Title: Heat-stable proteome of germinating Arabidopsis thaliana seeds and young seedlings, 24 to 72 hours after imbibition (rows 1–127 of 255)

Col-0 seeds were stratified in the cold, then germinated on half-strength MS agar plates in the light and sampled at 24, 36, 48, 60 and 72 hours after imbibition, spanning germinating seeds to young seedlings. Soluble protein extracts were heated to 95 °C for 10 minutes, and only the proteins that stayed in solution were analysed. This heat-stable fraction is depleted of most folded, heat-sensitive proteins and enriched in intrinsically disordered proteins such as late embryogenesis abundant (LEA) proteins. LEA proteins build up during seed maturation and are linked to the desiccation tolerance that seedlings lose as germination proceeds.

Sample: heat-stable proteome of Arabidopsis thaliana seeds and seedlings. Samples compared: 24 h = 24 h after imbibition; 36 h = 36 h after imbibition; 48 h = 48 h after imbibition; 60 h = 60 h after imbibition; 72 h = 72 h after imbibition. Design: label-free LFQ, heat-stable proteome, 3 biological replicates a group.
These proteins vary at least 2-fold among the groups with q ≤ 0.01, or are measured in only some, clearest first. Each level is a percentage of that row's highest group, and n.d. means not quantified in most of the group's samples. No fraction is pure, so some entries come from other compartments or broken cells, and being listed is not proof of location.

- LTI65 Low-temperature-induced 65 kDa protein [Q04980] | 24 h = 100, 36 h = 19, 48 h = 9, 60 h = 4, 72 h = 2
- PSBQ2 Oxygen-evolving enhancer protein 3-2, chloroplastic [Q41932] | 24 h = n.d., 36 h = 2, 48 h = 17, 60 h = 46, 72 h = 100
- EM6 Em-like protein GEA6 [Q02973] | 24 h = 100, 36 h = 30, 48 h = 11, 60 h = 2, 72 h = 2
- At2g42560 late embryogenesis abundant domain-containing protein / LEA domain-containing protein [AT2G42560] | 24 h = 100, 36 h = 27, 48 h = 11, 60 h = 4, 72 h = 3
- HSP17.4A 17.4 kDa class I heat shock protein [P19036] | 24 h = 100, 36 h = 40, 48 h = 14, 60 h = 2, 72 h = n.d.
- PSBO2 Oxygen-evolving enhancer protein 1-2, chloroplastic [Q9S841] | 24 h = n.d., 36 h = 3, 48 h = 27, 60 h = 54, 72 h = 100
- PSBO1 Oxygen-evolving enhancer protein 1-1, chloroplastic [P23321] | 24 h = 2, 36 h = 9, 48 h = 32, 60 h = 59, 72 h = 100
- LEA29 Late embryogenesis abundant protein 29 [Q9LW12] | 24 h = 100, 36 h = 30, 48 h = 15, 60 h = 8, 72 h = 5
- CCaP2 Cytosolic calcium-binding protein 2 [O65370] | 24 h = 1, 36 h = 18, 48 h = 56, 60 h = 100, 72 h = 96
- PSBP1 Oxygen-evolving enhancer protein 2-1, chloroplastic [Q42029] | 24 h = 2, 36 h = 6, 48 h = 39, 60 h = 62, 72 h = 100
- RCA Ribulose bisphosphate carboxylase/oxygenase activase, chloroplastic [P10896] | 24 h = n.d., 36 h = 3, 48 h = 38, 60 h = 62, 72 h = 100
- rbcL Ribulose bisphosphate carboxylase large chain [O03042] | 24 h = 2, 36 h = 5, 48 h = 13, 60 h = 38, 72 h = 100
- CRB 12S seed storage protein CRB [P15456] | 24 h = 100, 36 h = 63, 48 h = 37, 60 h = 13, 72 h = 6
- AT2S1 2S seed storage protein 1 [P15457] | 24 h = 100, 36 h = 20, 48 h = 13, 60 h = 4, 72 h = 4
- PAP85 Vicilin-like seed storage protein At3g22640 [Q9LUJ7] | 24 h = 100, 36 h = 38, 48 h = 8, 60 h = 4, 72 h = 3
- LEA7 Late embryogenesis abundant protein 7 [Q96270] | 24 h = 100, 36 h = 25, 48 h = 15, 60 h = 9, 72 h = 6
- RD21A Cysteine proteinase RD21A [P43297] | 24 h = 2, 36 h = 47, 48 h = 92, 60 h = 99, 72 h = 100
- At1g65010 Putative WEB family protein At1g65010, chloroplastic [F4I8B9] | 24 h = 5, 36 h = 73, 48 h = 98, 60 h = 92, 72 h = 100
- CRA1 12S seed storage protein CRA1 [P15455] | 24 h = 100, 36 h = 54, 48 h = 33, 60 h = 13, 72 h = 7
- RPL12C/RPL12A Large ribosomal subunit protein bL12cx [P36212] | 24 h = 9, 36 h = 22, 48 h = 47, 60 h = 74, 72 h = 100
- ECP63 Late embryogenesis abundant protein ECP63 [Q9SKP0] | 24 h = 100, 36 h = 45, 48 h = 25, 60 h = 17, 72 h = 9
- At1g13930 Nodulin-related protein 2 [Q9XI93] | 24 h = 9, 36 h = 26, 48 h = 33, 60 h = 88, 72 h = 100
- LEA Probable dehydrin LEA [Q96261] | 24 h = 100, 36 h = 46, 48 h = 31, 60 h = 18, 72 h = 6
- ATTI7 Defensin-like protein 192 [Q42330] | 24 h = 100, 36 h = 53, 48 h = 22, 60 h = 12, 72 h = 7
- LEA46 Late embryogenesis abundant protein 46 [Q9FG31] | 24 h = 100, 36 h = 36, 48 h = 16, 60 h = 9, 72 h = 9
- PSBQ1 Oxygen-evolving enhancer protein 3-1, chloroplastic [Q9XFT3] | 24 h = 4, 36 h = 5, 48 h = 21, 60 h = 57, 72 h = 100
- CHLI1 Magnesium-chelatase subunit ChlI-1, chloroplastic [P16127] | 24 h = 13, 36 h = 19, 48 h = 52, 60 h = 77, 72 h = 100
- GDH3 Glycine cleavage system H protein 3, mitochondrial [Q9LQL0] | 24 h = 11, 36 h = 15, 48 h = 58, 60 h = 72, 72 h = 100
- REC2 Protein REDUCED CHLOROPLAST COVERAGE 2 [F4JKH6] | 24 h = 9, 36 h = 15, 48 h = 48, 60 h = 63, 72 h = 100
- At2g44920 Thylakoid lumenal 15 kDa protein 1, chloroplastic [O22160] | 24 h = n.d., 36 h = 6, 48 h = 33, 60 h = 66, 72 h = 100
- AT2S4 2S seed storage protein 4 [P15460] | 24 h = 100, 36 h = 89, 48 h = 43, 60 h = 8, 72 h = 9
- At3g53040 Late embryogenesis abundant protein At3g53040 [Q9LF88] | 24 h = 100, 36 h = 48, 48 h = 27, 60 h = 16, 72 h = 13
- RAB28 Late embryogenesis abundant protein 31 [Q9LJ97] | 24 h = 100, 36 h = 21, 48 h = 5, 60 h = n.d., 72 h = n.d.
- ChlADR1 NADPH-dependent aldehyde reductase 1, chloroplastic [Q9FZ42] | 24 h = 100, 36 h = 28, 48 h = 4, 60 h = n.d., 72 h = n.d.
- At4g25580 CAP160 protein [AT4G25580] | 24 h = 100, 36 h = 23, 48 h = 6, 60 h = n.d., 72 h = n.d.
- PCAP1 Plasma membrane-associated cation-binding protein 1 [Q96262] | 24 h = 19, 36 h = 17, 48 h = 29, 60 h = 54, 72 h = 100
- At3g15360 Thioredoxin M4, chloroplastic [Q9SEU6] | 24 h = 10, 36 h = 18, 48 h = 35, 60 h = 62, 72 h = 100
- SMP1 SEED MATURATION PROTEIN 1 [Q9LE44] | 24 h = 100, 36 h = 26, 48 h = 23, 60 h = 14, 72 h = 9
- AT2S2 2S seed storage protein 2 [P15458] | 24 h = 100, 36 h = 56, 48 h = 35, 60 h = 11, 72 h = 10
- PDF1.1 Defensin-like protein 13 [P30224] | 24 h = 100, 36 h = 42, 48 h = 17, 60 h = 11, 72 h = 10
- RBCS-2B/RBCS-3B Ribulose bisphosphate carboxylase small subunit 2B, chloroplastic [P10797] | 24 h = n.d., 36 h = 5, 48 h = 12, 60 h = 37, 72 h = 100
- CRC 12S seed storage protein CRC [Q96318] | 24 h = 100, 36 h = 55, 48 h = 36, 60 h = 16, 72 h = 12
- At3g02480 Late embryogenesis abundant protein (LEA) family protein [AT3G02480] | 24 h = 100, 36 h = 40, 48 h = 30, 60 h = 12, 72 h = 12
- At4g30880 Bifunctional inhibitor/lipid-transfer protein/seed storage 2S albumin superfamily protein [AT4G30880] | 24 h = 100, 36 h = 65, 48 h = 33, 60 h = 19, 72 h = 15
- PATL1 Patellin-1 [Q56WK6] | 24 h = n.d., 36 h = 17, 48 h = 39, 60 h = 67, 72 h = 100
- MSD2 Superoxide dismutase [Mn] 2, mitochondrial [Q9LYK8] | 24 h = 100, 36 h = 49, 48 h = 23, 60 h = 15, 72 h = 17
- At5g14910 Heavy metal transport/detoxification superfamily protein [AT5G14910] | 24 h = 13, 36 h = 18, 48 h = 45, 60 h = 76, 72 h = 100
- At2g28490 Vicilin-like seed storage protein At2g28490 [Q9SK09] | 24 h = 100, 36 h = 54, 48 h = 33, 60 h = 12, 72 h = 9
- CP33 RNA-binding protein CP33, chloroplastic [Q39061] | 24 h = 20, 36 h = 26, 48 h = 40, 60 h = 80, 72 h = 100
- Mge2 GrpE protein homolog 2, mitochondrial [Q8LB47] | 24 h = 100, 36 h = 74, 48 h = 68, 60 h = 51, 72 h = 16
- PSRP2 Small ribosomal subunit protein cS22 [Q8VYM4] | 24 h = 17, 36 h = 26, 48 h = 59, 60 h = 73, 72 h = 100
- At3g05900 neurofilament protein-related [AT3G05900] | 24 h = 14, 36 h = 25, 48 h = 52, 60 h = 73, 72 h = 100
- At5g40450 unknown protein [AT5G40450] | 24 h = n.d., 36 h = n.d., 48 h = 16, 60 h = 54, 72 h = 100
- HIRD11 Dehydrin HIRD11 [Q9SLJ2] | 24 h = n.d., 36 h = 64, 48 h = 100, 60 h = 33, 72 h = 11
- LTPG6 Non-specific lipid transfer protein GPI-anchored 6 [F4I082] | 24 h = n.d., 36 h = 12, 48 h = 48, 60 h = 67, 72 h = 100
- PER1 1-Cys peroxiredoxin PER1 [O04005] | 24 h = 100, 36 h = 49, 48 h = 33, 60 h = 23, 72 h = 15
- At5g38160 Bifunctional inhibitor/lipid-transfer protein/seed storage 2S albumin superfamily protein [AT5G38160] | 24 h = 100, 36 h = 43, 48 h = 13, 60 h = 11, 72 h = n.d.
- CP29A 29 kDa ribonucleoprotein, chloroplastic [Q43349] | 24 h = 12, 36 h = 30, 48 h = 57, 60 h = 100, 72 h = 92
- CCaP1 Cytosolic calcium-binding protein 1 [Q9SXE9] | 24 h = 16, 36 h = 50, 48 h = 94, 60 h = 98, 72 h = 100
- AT2G23110 Late embryogenesis abundant protein, group 6 | 24 h = 100, 36 h = 50, 48 h = 30, 60 h = 14, 72 h = n.d.
- FLA13 Fasciclin-like arabinogalactan protein 13 [Q9FFH6] | 24 h = n.d., 36 h = 19, 48 h = 53, 60 h = 78, 72 h = 100
- AT1G14940 Polyketide cyclase/dehydrase and lipid transport superfamily protein | 24 h = 100, 36 h = 67, 48 h = 21, 60 h = 16, 72 h = 10
- FKBP16-3 Peptidyl-prolyl cis-trans isomerase FKBP16-3, chloroplastic [O22870] | 24 h = 33, 36 h = 22, 48 h = 42, 60 h = 65, 72 h = 100
- ERD14 Dehydrin ERD14 [P42763] | 24 h = 14, 36 h = 72, 48 h = 100, 60 h = 91, 72 h = 42
- ACO2 1-aminocyclopropane-1-carboxylate oxidase 2 [Q41931] | 24 h = n.d., 36 h = 9, 48 h = 50, 60 h = 100, 72 h = 99
- FLA2 Fasciclin-like arabinogalactan protein 2 [Q9SU13] | 24 h = n.d., 36 h = 21, 48 h = 55, 60 h = 74, 72 h = 100
- At3g17520 Late embryogenesis abundant protein (LEA) family protein [AT3G17520] | 24 h = 100, 36 h = 49, 48 h = 39, 60 h = 26, 72 h = 22
- RBCS-1A Ribulose bisphosphate carboxylase small subunit 1A, chloroplastic [P10795] | 24 h = n.d., 36 h = 7, 48 h = 19, 60 h = 47, 72 h = 100
- HSP17.7 17.7 kDa class II heat shock protein [O81822] | 24 h = 100, 36 h = 43, 48 h = 16, 60 h = n.d., 72 h = n.d.
- FLA8 Fasciclin-like arabinogalactan protein 8 [O22126] | 24 h = 25, 36 h = 26, 48 h = 59, 60 h = 94, 72 h = 100
- AT5G44310 Late embryogenesis abundant protein (LEA) family protein | 24 h = 100, 36 h = 46, 48 h = 38, 60 h = 24, 72 h = 21
- At1g43560 Thioredoxin Y2, chloroplastic [Q8L7S9] | 24 h = 22, 36 h = 26, 48 h = 53, 60 h = 77, 72 h = 100
- At4g21020 Late embryogenesis abundant protein (LEA) family protein [AT4G21020] | 24 h = 100, 36 h = 54, 48 h = 34, 60 h = 22, 72 h = 24
- FER4 Ferritin-4, chloroplastic [Q9S756] | 24 h = n.d., 36 h = n.d., 48 h = 16, 60 h = 60, 72 h = 100
- RD21B Probable cysteine protease RD21B [Q9FMH8] | 24 h = 16, 36 h = 58, 48 h = 89, 60 h = 93, 72 h = 100
- At2g32240 FUNCTIONS IN: molecular_function unknown [AT2G32240] | 24 h = 17, 36 h = 100, 48 h = 84, 60 h = 74, 72 h = 87
- At3g12390 Nascent polypeptide-associated complex subunit alpha-like protein 1 [Q9LHG9] | 24 h = 100, 36 h = 91, 48 h = 88, 60 h = 80, 72 h = 20
- RRF Ribosome-recycling factor, chloroplastic [Q9M1X0] | 24 h = 27, 36 h = 30, 48 h = 59, 60 h = 76, 72 h = 100
- FER1 Ferritin-1, chloroplastic [Q39101] | 24 h = n.d., 36 h = 26, 48 h = 61, 60 h = 89, 72 h = 100
- At5g38170 Bifunctional inhibitor/lipid-transfer protein/seed storage 2S albumin superfamily protein [AT5G38170] | 24 h = 100, 36 h = 43, 48 h = 21, 60 h = 15, 72 h = 20
- CHLI2 Magnesium-chelatase subunit ChlI-2, chloroplastic [Q5XF33] | 24 h = n.d., 36 h = 29, 48 h = 63, 60 h = 86, 72 h = 100
- AT5G01300 PEBP (phosphatidylethanolamine-binding protein) family protein | 24 h = 100, 36 h = 43, 48 h = 41, 60 h = 35, 72 h = 20
- CP29B RNA-binding protein CP29B, chloroplastic [Q9ZUU4] | 24 h = 28, 36 h = 42, 48 h = 68, 60 h = 98, 72 h = 100
- LA1 La protein 1 [Q93ZV7] | 24 h = 100, 36 h = 48, 48 h = 42, 60 h = 24, 72 h = n.d.
- At3g51890 Clathrin light chain 3 [F4J5M9] | 24 h = 100, 36 h = 40, 48 h = 40, 60 h = 32, 72 h = 23
- At5g13850 Nascent polypeptide-associated complex subunit alpha-like protein 3 [Q6ICZ8] | 24 h = 100, 36 h = 76, 48 h = 55, 60 h = 65, 72 h = 20
- HSP70-7 Heat shock 70 kDa protein 7, chloroplastic [Q9LTX9] | 24 h = 33, 36 h = 25, 48 h = 67, 60 h = 92, 72 h = 100
- CAC3 Acetyl-coenzyme A carboxylase carboxyl transferase subunit alpha, chloroplastic [Q9LD43] | 24 h = 28, 36 h = 42, 48 h = 61, 60 h = 63, 72 h = 100
- CPN60A1 Chaperonin 60 subunit alpha 1, chloroplastic [P21238] | 24 h = 27, 36 h = 45, 48 h = 73, 60 h = 100, 72 h = 95
- ACR11 ACT domain-containing protein ACR11 [Q9FZ47] | 24 h = n.d., 36 h = n.d., 48 h = 28, 60 h = 66, 72 h = 100
- SCPL20 Serine carboxypeptidase-like 20 [Q8L7B2] | 24 h = 26, 36 h = 100, 48 h = 45, 60 h = 18, 72 h = 10
- PETs Polyprotein of EF-Ts, chloroplastic [Q9SZD6] | 24 h = 32, 36 h = 36, 48 h = 53, 60 h = 84, 72 h = 100
- ECP31 Late embryogenesis abundant protein 32 [Q9LJ95] | 24 h = 100, 36 h = 26, 48 h = 18, 60 h = n.d., 72 h = n.d.
- XERO1 Dehydrin Xero 1 [P25863] | 24 h = 100, 36 h = 45, 48 h = 23, 60 h = n.d., 72 h = n.d.
- RBG4 Glycine-rich RNA-binding protein 4, mitochondrial [Q9LIS2] | 24 h = 100, 36 h = 78, 48 h = 57, 60 h = 30, 72 h = n.d.
- GATC Glutamyl-tRNA(Gln) amidotransferase subunit C, chloroplastic/mitochondrial [F4JV80] | 24 h = 26, 36 h = 28, 48 h = 51, 60 h = 73, 72 h = 100
- ACBP6 Acyl-CoA-binding domain-containing protein 6 [P57752] | 24 h = 48, 36 h = 28, 48 h = 95, 60 h = 98, 72 h = 100
- At1g16730 unknown protein 6 [AT1G16730] | 24 h = 100, 36 h = 65, 48 h = 50, 60 h = 35, 72 h = 32
- At1g03680 Thioredoxin M1, chloroplastic [O48737] | 24 h = 30, 36 h = 27, 48 h = 60, 60 h = 75, 72 h = 100
- At4g15545 Uncharacterized protein At4g15545 [Q93W28] | 24 h = n.d., 36 h = n.d., 48 h = 28, 60 h = 66, 72 h = 100
- AT2G10940 Bifunctional inhibitor/lipid-transfer protein/seed storage 2S albumin superfamily protein | 24 h = n.d., 36 h = n.d., 48 h = 26, 60 h = 52, 72 h = 100
- At5g39570 Uncharacterized protein At5g39570 [Q9FKA5] | 24 h = 22, 36 h = 100, 48 h = 85, 60 h = 78, 72 h = 26
- PMEI12 Pectinesterase inhibitor 12 [Q9FJR5] | 24 h = 33, 36 h = 100, 48 h = 49, 60 h = 47, 72 h = 54
- At5g48490 Bifunctional inhibitor/lipid-transfer protein/seed storage 2S albumin superfamily protein [AT5G48490] | 24 h = n.d., 36 h = n.d., 48 h = 33, 60 h = 29, 72 h = 100
- TGG1 Myrosinase 1 [P37702] | 24 h = n.d., 36 h = n.d., 48 h = 25, 60 h = 69, 72 h = 100
- At3g15280 unknown protein [AT3G15280] | 24 h = 100, 36 h = 76, 48 h = 50, 60 h = 43, 72 h = 34
- AT3G10020 unknown protein | 24 h = 100, 36 h = 33, 48 h = 30, 60 h = 35, 72 h = 55
- HEMC Porphobilinogen deaminase, chloroplastic [Q43316] | 24 h = n.d., 36 h = n.d., 48 h = 20, 60 h = 38, 72 h = 100
- CRD 12S seed storage protein CRD [Q9ZWA9] | 24 h = 100, 36 h = 97, 48 h = 100, 60 h = 43, 72 h = 21
- FLA7 Fasciclin-like arabinogalactan protein 7 [Q9SJ81] | 24 h = 29, 36 h = 61, 48 h = 80, 60 h = 80, 72 h = 100
- GER3 Germin-like protein subfamily 3 member 3 [P94072] | 24 h = n.d., 36 h = 11, 48 h = 12, 60 h = 32, 72 h = 100
- AT1G16850.1 unknown protein | 24 h = 100, 36 h = 68, 48 h = 61, 60 h = 40, 72 h = 32
- GRXC1 Glutaredoxin-C1 [Q8L8T2] | 24 h = 100, 36 h = 68, 48 h = 48, 60 h = 39, 72 h = 35
- REC1 Protein REDUCED CHLOROPLAST COVERAGE 1 [F4HS99] | 24 h = 25, 36 h = 51, 48 h = 81, 60 h = 97, 72 h = 100
- GAPA1 Glyceraldehyde-3-phosphate dehydrogenase GAPA1, chloroplastic [P25856] | 24 h = n.d., 36 h = n.d., 48 h = 9, 60 h = 30, 72 h = 100
- FTRC Ferredoxin-thioredoxin reductase catalytic chain, chloroplastic [Q9SJ89] | 24 h = n.d., 36 h = 34, 48 h = 50, 60 h = 71, 72 h = 100
- CPN10-2 10 kDa chaperonin 2, chloroplastic [O80504] | 24 h = 36, 36 h = 34, 48 h = 60, 60 h = 76, 72 h = 100
- CYP20-3 Peptidyl-prolyl cis-trans isomerase CYP20-3, chloroplastic [P34791] | 24 h = n.d., 36 h = 24, 48 h = 33, 60 h = 100, 72 h = 62
- ATS3 Embryo-specific protein ATS3 [Q9LYP6] | 24 h = 100, 36 h = 50, 48 h = 41, 60 h = 28, 72 h = 23
- At2g21820 unknown protein [AT2G21820] | 24 h = 100, 36 h = 77, 48 h = 61, 60 h = 31, 72 h = 34
- GAPB Glyceraldehyde-3-phosphate dehydrogenase GAPB, chloroplastic [P25857] | 24 h = n.d., 36 h = n.d., 48 h = 9, 60 h = 25, 72 h = 100
- PUX5 Plant UBX domain-containing protein 5 [Q7Y175] | 24 h = 100, 36 h = 92, 48 h = 76, 60 h = 63, 72 h = 37
- NAI2 TSA1-like protein [Q9LSB4] | 24 h = 22, 36 h = 70, 48 h = 78, 60 h = 91, 72 h = 100
- At2g44790 Uclacyanin-2 [O80517] | 24 h = n.d., 36 h = 30, 48 h = 67, 60 h = 78, 72 h = 100
- At1g14950 Polyketide cyclase/dehydrase and lipid transport superfamily protein [AT1G14950] | 24 h = 97, 36 h = 100, 48 h = 50, 60 h = 37, 72 h = 23
- JAL36 Jacalin-related lectin 36 [Q9LIF8] | 24 h = 100, 36 h = 23, 48 h = n.d., 60 h = n.d., 72 h = n.d.
- CPN60B1 Chaperonin 60 subunit beta 1, chloroplastic [P21240] | 24 h = 39, 36 h = 42, 48 h = 61, 60 h = 81, 72 h = 100

LEA proteins (LTI65, EM6, LEA7, LEA29, ECP63, a dehydrin) and seed storage proteins (12S cruciferins, 2S albumins) are highest early and decline, while photosystem II oxygen-evolving enhancer proteins, Rubisco large chain and Rubisco activase climb to peak at 72 hours as the seedling greens. Because only the heat-soluble fraction was measured, a protein's level reflects its heat stability as well as its abundance.